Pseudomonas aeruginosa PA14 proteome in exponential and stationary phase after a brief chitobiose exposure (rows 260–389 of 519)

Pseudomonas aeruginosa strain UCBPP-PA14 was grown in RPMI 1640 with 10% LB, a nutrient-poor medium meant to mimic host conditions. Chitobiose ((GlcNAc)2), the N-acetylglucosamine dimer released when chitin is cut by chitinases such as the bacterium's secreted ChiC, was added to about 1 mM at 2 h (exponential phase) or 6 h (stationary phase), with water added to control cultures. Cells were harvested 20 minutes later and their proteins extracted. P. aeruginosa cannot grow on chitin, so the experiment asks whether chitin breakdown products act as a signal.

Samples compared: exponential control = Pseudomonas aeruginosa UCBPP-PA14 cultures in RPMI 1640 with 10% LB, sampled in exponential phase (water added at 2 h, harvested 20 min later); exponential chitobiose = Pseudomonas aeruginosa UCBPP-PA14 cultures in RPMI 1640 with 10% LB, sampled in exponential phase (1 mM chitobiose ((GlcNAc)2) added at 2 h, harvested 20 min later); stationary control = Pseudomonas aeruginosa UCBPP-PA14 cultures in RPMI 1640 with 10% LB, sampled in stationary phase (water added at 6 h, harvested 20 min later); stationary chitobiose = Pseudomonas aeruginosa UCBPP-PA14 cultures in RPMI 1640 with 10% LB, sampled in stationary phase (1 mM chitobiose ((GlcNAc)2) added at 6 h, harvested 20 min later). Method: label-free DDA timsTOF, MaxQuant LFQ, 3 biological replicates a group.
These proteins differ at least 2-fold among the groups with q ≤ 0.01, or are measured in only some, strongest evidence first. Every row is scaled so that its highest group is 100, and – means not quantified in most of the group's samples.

hemF – Oxygen-dependent coproporphyrinogen-III oxidase	exponential control = 86, exponential chitobiose = 100, stationary control = 14, stationary chitobiose = 16
PA14_40780 – DUF934 domain-containing protein	exponential control = 100, exponential chitobiose = 85, stationary control = –, stationary chitobiose = 10
rbsR – Ribose operon repressor RbsR	exponential control = 25, exponential chitobiose = 6, stationary control = 70, stationary chitobiose = 100
PA14_00310 – Putative peptidyl-prolyl isomerase	exponential control = 5, exponential chitobiose = 7, stationary control = 58, stationary chitobiose = 100
rplJ – Large ribosomal subunit protein uL10	exponential control = 85, exponential chitobiose = 100, stationary control = 21, stationary chitobiose = 16
gpFI – Putative prophage major tail sheath protein	exponential control = 10, exponential chitobiose = 14, stationary control = 100, stationary chitobiose = 62
ppx – Exopolyphosphatase	exponential control = 100, exponential chitobiose = 23, stationary control = 7, stationary chitobiose = 15
sltB1 – Soluble lytic transglycosylase B	exponential control = 9, exponential chitobiose = 9, stationary control = 67, stationary chitobiose = 100
PA14_51830 – Probable dna-binding stress protein	exponential control = 26, exponential chitobiose = 16, stationary control = 100, stationary chitobiose = 71
PA14_68360 – Putative beta-ketoacyl synthase	exponential control = 85, exponential chitobiose = 100, stationary control = 10, stationary chitobiose = 12
xthA – Exodeoxyribonuclease III	exponential control = 11, exponential chitobiose = 9, stationary control = 86, stationary chitobiose = 100
PA14_71700 – Putative acetyltransferase, GNAT family	exponential control = 5, exponential chitobiose = –, stationary control = 40, stationary chitobiose = 100
rpsE – Small ribosomal subunit protein uS5	exponential control = 100, exponential chitobiose = 64, stationary control = 16, stationary chitobiose = 16
gmhA – Phosphoheptose isomerase	exponential control = 77, exponential chitobiose = 100, stationary control = 13, stationary chitobiose = 12
aguA – Agmatine deiminase	exponential control = 73, exponential chitobiose = 100, stationary control = 10, stationary chitobiose = 12
PA14_19360 – Putative acetyltransferase, GNAT family	exponential control = 7, exponential chitobiose = 21, stationary control = 90, stationary chitobiose = 100
PA14_58380 – Putative transcriptional regulator	exponential control = 93, exponential chitobiose = 100, stationary control = 11, stationary chitobiose = 8
pqsD – 3-oxoacyl-[acyl-carrier-protein] synthase III	exponential control = 12, exponential chitobiose = 11, stationary control = 79, stationary chitobiose = 100
znuA – High-affinity zinc uptake system protein ZnuA	exponential control = 12, exponential chitobiose = 6, stationary control = 100, stationary chitobiose = 79
rsfS – Ribosomal silencing factor RsfS	exponential control = 66, exponential chitobiose = 100, stationary control = 11, stationary chitobiose = 12
PA14_20980 – Putative short chain dehydrogenas	exponential control = 6, exponential chitobiose = –, stationary control = 100, stationary chitobiose = 60
rmd – Oxidoreductase Rmd	exponential control = 17, exponential chitobiose = 7, stationary control = 60, stationary chitobiose = 100
PA14_64930 – Putative ADP-ribose pyrophosphatase	exponential control = 26, exponential chitobiose = 7, stationary control = 95, stationary chitobiose = 100
PA14_15200 – Putative TRAP-type C4-dicarboxylate transport	exponential control = 15, exponential chitobiose = 9, stationary control = 100, stationary chitobiose = 75
orfH – UDP-N-acetyl-D-mannosaminuronate dehydrogenase	exponential control = 15, exponential chitobiose = 15, stationary control = 80, stationary chitobiose = 100
folD – Bifunctional protein FolD	exponential control = 96, exponential chitobiose = 100, stationary control = 11, stationary chitobiose = 17
PA14_13090 – Probable 3-ketoacyl-CoA thiolase	exponential control = 61, exponential chitobiose = 100, stationary control = 11, stationary chitobiose = 11
dxs – 1-deoxy-D-xylulose-5-phosphate synthase	exponential control = 100, exponential chitobiose = 59, stationary control = 13, stationary chitobiose = 9
deaD – ATP-dependent RNA helicase DeaD	exponential control = 100, exponential chitobiose = 54, stationary control = 5, stationary chitobiose = 6
phaC1 – Poly(3-hydroxyalkanoic acid) synthase 1	exponential control = 6, exponential chitobiose = 6, stationary control = 52, stationary chitobiose = 100
purK – N5-carboxyaminoimidazole ribonucleotide synthase	exponential control = 63, exponential chitobiose = 100, stationary control = 11, stationary chitobiose = 13
PA14_46550 – Possible ribonuclease	exponential control = 6, exponential chitobiose = –, stationary control = 100, stationary chitobiose = 83
speB1 – Agmatinase	exponential control = 84, exponential chitobiose = 100, stationary control = 7, stationary chitobiose = 8
glxR – Putative oxidoreductase	exponential control = 38, exponential chitobiose = 100, stationary control = 12, stationary chitobiose = 6
pqsC – PqsC	exponential control = 27, exponential chitobiose = 17, stationary control = 82, stationary chitobiose = 100
PA14_20770 – STAS-domain containing protein PA14_20770	exponential control = 17, exponential chitobiose = 23, stationary control = 100, stationary chitobiose = 83
ugpQ – Putative phosphodiesterase	exponential control = 34, exponential chitobiose = 10, stationary control = 88, stationary chitobiose = 100
PA14_08500 – Putative integral membrane protein	exponential control = 64, exponential chitobiose = 100, stationary control = 9, stationary chitobiose = 14
PA14_15580 – Possible Type II restriction enzyme, methylase subunit	exponential control = 100, exponential chitobiose = 16, stationary control = 10, stationary chitobiose = 6
PA14_61010 – DUF465 domain-containing protein	exponential control = 10, exponential chitobiose = 17, stationary control = 100, stationary chitobiose = 78
maeB – Malic enzyme	exponential control = 59, exponential chitobiose = 100, stationary control = 14, stationary chitobiose = 18
ruvA – Holliday junction branch migration complex subunit RuvA	exponential control = 100, exponential chitobiose = 85, stationary control = 12, stationary chitobiose = 13
ilvA1 – L-threonine dehydratase	exponential control = 85, exponential chitobiose = 100, stationary control = 11, stationary chitobiose = 12
dnaX – DNA polymerase III subunit gamma/tau	exponential control = 100, exponential chitobiose = 35, stationary control = 12, stationary chitobiose = 7
PA14_00780 – Putative carbonic anhydrases	exponential control = 51, exponential chitobiose = 100, stationary control = 10, stationary chitobiose = 14
psiF – Putative phosphate starvation-inducible protein	exponential control = 6, exponential chitobiose = 7, stationary control = 61, stationary chitobiose = 100
yicC – Putative alpha helix protein	exponential control = 100, exponential chitobiose = 46, stationary control = 15, stationary chitobiose = 11
yfbQ – Putative aminotransferase	exponential control = 74, exponential chitobiose = 100, stationary control = 13, stationary chitobiose = 14
ybgC – Uncharacterized protein	exponential control = 69, exponential chitobiose = 100, stationary control = 8, stationary chitobiose = 18
sppA – Putative peptidase	exponential control = 39, exponential chitobiose = 100, stationary control = 7, stationary chitobiose = 8
tnpT – Cointegrate resolution protein T	exponential control = 63, exponential chitobiose = 100, stationary control = 10, stationary chitobiose = 12
trkA – Trk system potassium uptake protein TrkA	exponential control = 100, exponential chitobiose = 23, stationary control = 11, stationary chitobiose = 10
rbsB – Binding protein component of ABC ribose transporter	exponential control = 15, exponential chitobiose = 11, stationary control = 100, stationary chitobiose = 59
PA14_00670 – DUF1993 domain-containing protein	exponential control = 22, exponential chitobiose = 15, stationary control = 100, stationary chitobiose = 67
gsp69 – Probable oxidoreductase	exponential control = 7, exponential chitobiose = 9, stationary control = 84, stationary chitobiose = 100
rpsO – Small ribosomal subunit protein uS15	exponential control = 66, exponential chitobiose = 100, stationary control = 15, stationary chitobiose = 16
panE – 2-dehydropantoate 2-reductase	exponential control = 21, exponential chitobiose = 9, stationary control = 85, stationary chitobiose = 100
tyrB – Aminotransferase	exponential control = 60, exponential chitobiose = 100, stationary control = 17, stationary chitobiose = 18
PA14_57900 – 3-deoxy-D-manno-octulosonate 8-phosphate phosphatase KdsC	exponential control = 63, exponential chitobiose = 100, stationary control = 19, stationary chitobiose = 15
rpoA – DNA-directed RNA polymerase subunit alpha	exponential control = 37, exponential chitobiose = 100, stationary control = 11, stationary chitobiose = 13
PA14_33530 – Putative ABC transporter, periplasmic substrate-binding protein	exponential control = 17, exponential chitobiose = 11, stationary control = 100, stationary chitobiose = 69
cysI – Sulfite reductase	exponential control = 100, exponential chitobiose = 57, stationary control = 10, stationary chitobiose = 11
fnr-2 – Ferredoxin--NADP reductase	exponential control = 45, exponential chitobiose = 7, stationary control = 100, stationary chitobiose = 85
nuoI – NADH-quinone oxidoreductase subunit I	exponential control = 30, exponential chitobiose = 100, stationary control = 7, stationary chitobiose = 13
hpt – Putative hypoxanthine phosphoribosyltransferase	exponential control = 82, exponential chitobiose = 100, stationary control = 15, stationary chitobiose = 16
PA14_30100 – JmjC domain-containing protein	exponential control = 100, exponential chitobiose = 36, stationary control = 12, stationary chitobiose = 12
phuT – Putative periplasmic binding protein	exponential control = 22, exponential chitobiose = 13, stationary control = 100, stationary chitobiose = 76
rplY – Large ribosomal subunit protein bL25	exponential control = 100, exponential chitobiose = 59, stationary control = 15, stationary chitobiose = 16
rluA – Ribosomal large subunit pseudouridine synthase A	exponential control = 100, exponential chitobiose = 93, stationary control = 18, stationary chitobiose = 13
PA14_06040 – Zn_protease domain-containing protein	exponential control = 15, exponential chitobiose = 35, stationary control = 100, stationary chitobiose = 77
PA14_25040 – Universal stress protein	exponential control = 10, exponential chitobiose = 16, stationary control = 58, stationary chitobiose = 100
accC – Biotin carboxylase	exponential control = 100, exponential chitobiose = 73, stationary control = 18, stationary chitobiose = 17
mucA – Anti-sigma factor MucA	exponential control = 35, exponential chitobiose = 100, stationary control = 11, stationary chitobiose = 12
lpxA – Acyl-[acyl-carrier-protein]--UDP-N-acetylglucosamine O-acyltransferase	exponential control = 100, exponential chitobiose = 92, stationary control = 9, stationary chitobiose = 12
PA14_37745 – Probable carbamoyl transferase	exponential control = 32, exponential chitobiose = 13, stationary control = 81, stationary chitobiose = 100
yafH – Acyl-coenzyme A dehydrogenase	exponential control = 9, exponential chitobiose = 17, stationary control = 92, stationary chitobiose = 100
algR – Alginate biosynthesis regulatory protein AlgR	exponential control = 8, exponential chitobiose = 13, stationary control = 100, stationary chitobiose = 63
ltaA – L-threonine aldolase	exponential control = 54, exponential chitobiose = 100, stationary control = 10, stationary chitobiose = 12
PA14_43530 – Putative glutathione S-transferase	exponential control = 18, exponential chitobiose = 14, stationary control = 100, stationary chitobiose = 72
cpoB – Cell division coordinator CpoB	exponential control = 100, exponential chitobiose = 93, stationary control = 18, stationary chitobiose = 13
pyrH – Uridylate kinase	exponential control = 100, exponential chitobiose = 81, stationary control = 19, stationary chitobiose = 12
PA14_51910 – Lipoprotein	exponential control = 36, exponential chitobiose = 100, stationary control = 10, stationary chitobiose = 9
PA14_25840 – Electron transfer flavoprotein-ubiquinone oxidoreductase	exponential control = 46, exponential chitobiose = 100, stationary control = 12, stationary chitobiose = 13
rimM – Ribosome maturation factor RimM	exponential control = 100, exponential chitobiose = 76, stationary control = 11, stationary chitobiose = 10
PA14_32670 – Fumarylacetoacetase-like C-terminal domain-containing protein	exponential control = 18, exponential chitobiose = 11, stationary control = 100, stationary chitobiose = 86
ribC – Riboflavin synthase alpha chain	exponential control = 78, exponential chitobiose = 100, stationary control = 10, stationary chitobiose = 17
pyrD – Dihydroorotate dehydrogenase (quinone)	exponential control = 96, exponential chitobiose = 100, stationary control = 11, stationary chitobiose = 10
osmC – Osmotically inducible protein OsmC	exponential control = 21, exponential chitobiose = 28, stationary control = 99, stationary chitobiose = 100
trxB2 – Thioredoxin reductase	exponential control = 60, exponential chitobiose = 100, stationary control = 18, stationary chitobiose = 15
PA14_21070 – Putative MerR-family transcriptional regulator	exponential control = 100, exponential chitobiose = 66, stationary control = 12, stationary chitobiose = 17
PA14_08380 – Putative redox protein	exponential control = 70, exponential chitobiose = 100, stationary control = 13, stationary chitobiose = 26
dppA2 – Di/tripeptide-binding protein 2	exponential control = 20, exponential chitobiose = 24, stationary control = 98, stationary chitobiose = 100
yadF – Carbonic anhydrase	exponential control = 59, exponential chitobiose = 100, stationary control = 14, stationary chitobiose = 16
PA14_72660 – Putative amidase	exponential control = 100, exponential chitobiose = 87, stationary control = 17, stationary chitobiose = 20
serS – Serine--tRNA ligase	exponential control = 100, exponential chitobiose = 49, stationary control = 16, stationary chitobiose = 17
azu – Azurin	exponential control = 15, exponential chitobiose = 25, stationary control = 100, stationary chitobiose = 52
PA14_01030 – Type VI secretion system tube protein Hcp	exponential control = 59, exponential chitobiose = 100, stationary control = 11, stationary chitobiose = 21
PA14_12330 – PhoH family protein	exponential control = 100, exponential chitobiose = 35, stationary control = 13, stationary chitobiose = 16
cheZ – Protein phosphatase CheZ	exponential control = 75, exponential chitobiose = 100, stationary control = 17, stationary chitobiose = 26
hisG – ATP phosphoribosyltransferase	exponential control = 56, exponential chitobiose = 100, stationary control = 11, stationary chitobiose = 17
asd – Aspartate-semialdehyde dehydrogenase	exponential control = 53, exponential chitobiose = 100, stationary control = 21, stationary chitobiose = 21
PA14_10040 – Amidase family protein	exponential control = 15, exponential chitobiose = 10, stationary control = 100, stationary chitobiose = 95
qor – Quinone oxidoreductase	exponential control = 35, exponential chitobiose = 10, stationary control = 96, stationary chitobiose = 100
aptA – Beta-alanine--pyruvate transaminase	exponential control = 87, exponential chitobiose = 100, stationary control = 11, stationary chitobiose = 14
PA14_72260 – Putative acetyltransferase	exponential control = 38, exponential chitobiose = 100, stationary control = 15, stationary chitobiose = 13
dsrE – Putative sulfur reductase protein	exponential control = 80, exponential chitobiose = 100, stationary control = 12, stationary chitobiose = 13
PA14_72650 – Putative transcriptional regulator	exponential control = 100, exponential chitobiose = 11, stationary control = –, stationary chitobiose = –
PA14_32420 – Putative Zn-dependent oxidoreductase	exponential control = 16, exponential chitobiose = 12, stationary control = 100, stationary chitobiose = 99
PA14_24300 – DUF1329 domain-containing protein	exponential control = 53, exponential chitobiose = 100, stationary control = 18, stationary chitobiose = 17
PA14_31510 – Putative short-chain dehydrogenase	exponential control = 18, exponential chitobiose = 12, stationary control = 100, stationary chitobiose = 99
lpdG – Dihydrolipoyl dehydrogenase	exponential control = 35, exponential chitobiose = 100, stationary control = 11, stationary chitobiose = 15
dapD – 2,3,4,5-tetrahydropyridine-2,6-dicarboxylate N-succinyltransferase	exponential control = 100, exponential chitobiose = 27, stationary control = 10, stationary chitobiose = 13
fabA – 3-hydroxydecanoyl-[acyl-carrier-protein] dehydratase	exponential control = 47, exponential chitobiose = 100, stationary control = 19, stationary chitobiose = 17
dapE – Succinyl-diaminopimelate desuccinylase	exponential control = 38, exponential chitobiose = 12, stationary control = 89, stationary chitobiose = 100
epd – D-erythrose 4-phosphate dehydrogenase	exponential control = 100, exponential chitobiose = 90, stationary control = 14, stationary chitobiose = 10
nusA – Transcription termination/antitermination protein NusA	exponential control = 100, exponential chitobiose = 95, stationary control = 24, stationary chitobiose = 23
betB – Betaine aldehyde dehydrogenase	exponential control = 100, exponential chitobiose = 47, stationary control = 11, stationary chitobiose = 15
PA14_16150 – Putative phage shock protein	exponential control = 100, exponential chitobiose = 98, stationary control = 31, stationary chitobiose = 16
pchC – Pyochelin biosynthetic protein PchC	exponential control = 15, exponential chitobiose = 12, stationary control = 100, stationary chitobiose = 76
PA14_62660 – DUF2845 domain-containing protein	exponential control = 14, exponential chitobiose = 31, stationary control = 100, stationary chitobiose = 88
gltX – Glutamate--tRNA ligase	exponential control = 74, exponential chitobiose = 100, stationary control = 11, stationary chitobiose = 13
PA14_64840 – Putative oxidoreductase	exponential control = 57, exponential chitobiose = 100, stationary control = 14, stationary chitobiose = 18
PA14_34250 – Putative glycerophosphoryl diester phosphodiesterase	exponential control = 100, exponential chitobiose = 88, stationary control = 17, stationary chitobiose = –
trxB1 – Thioredoxin reductase	exponential control = 56, exponential chitobiose = 100, stationary control = 17, stationary chitobiose = 25
PA14_47120 – Carboxypeptidase regulatory-like domain-containing protein	exponential control = 15, exponential chitobiose = 26, stationary control = 81, stationary chitobiose = 100
PA14_61450 – Cupin fold metalloprotein WbuC cupin domain-containing protein	exponential control = 87, exponential chitobiose = 100, stationary control = 24, stationary chitobiose = 20
dnaN – Beta sliding clamp	exponential control = 53, exponential chitobiose = 100, stationary control = 14, stationary chitobiose = 20
PA14_00690 – Putative metallo-beta-lactamase	exponential control = 16, exponential chitobiose = 17, stationary control = 100, stationary chitobiose = 70
ilvE – Branched-chain-amino-acid aminotransferase	exponential control = 50, exponential chitobiose = 100, stationary control = 13, stationary chitobiose = 16
dapB – 4-hydroxy-tetrahydrodipicolinate reductase	exponential control = 74, exponential chitobiose = 100, stationary control = 13, stationary chitobiose = 21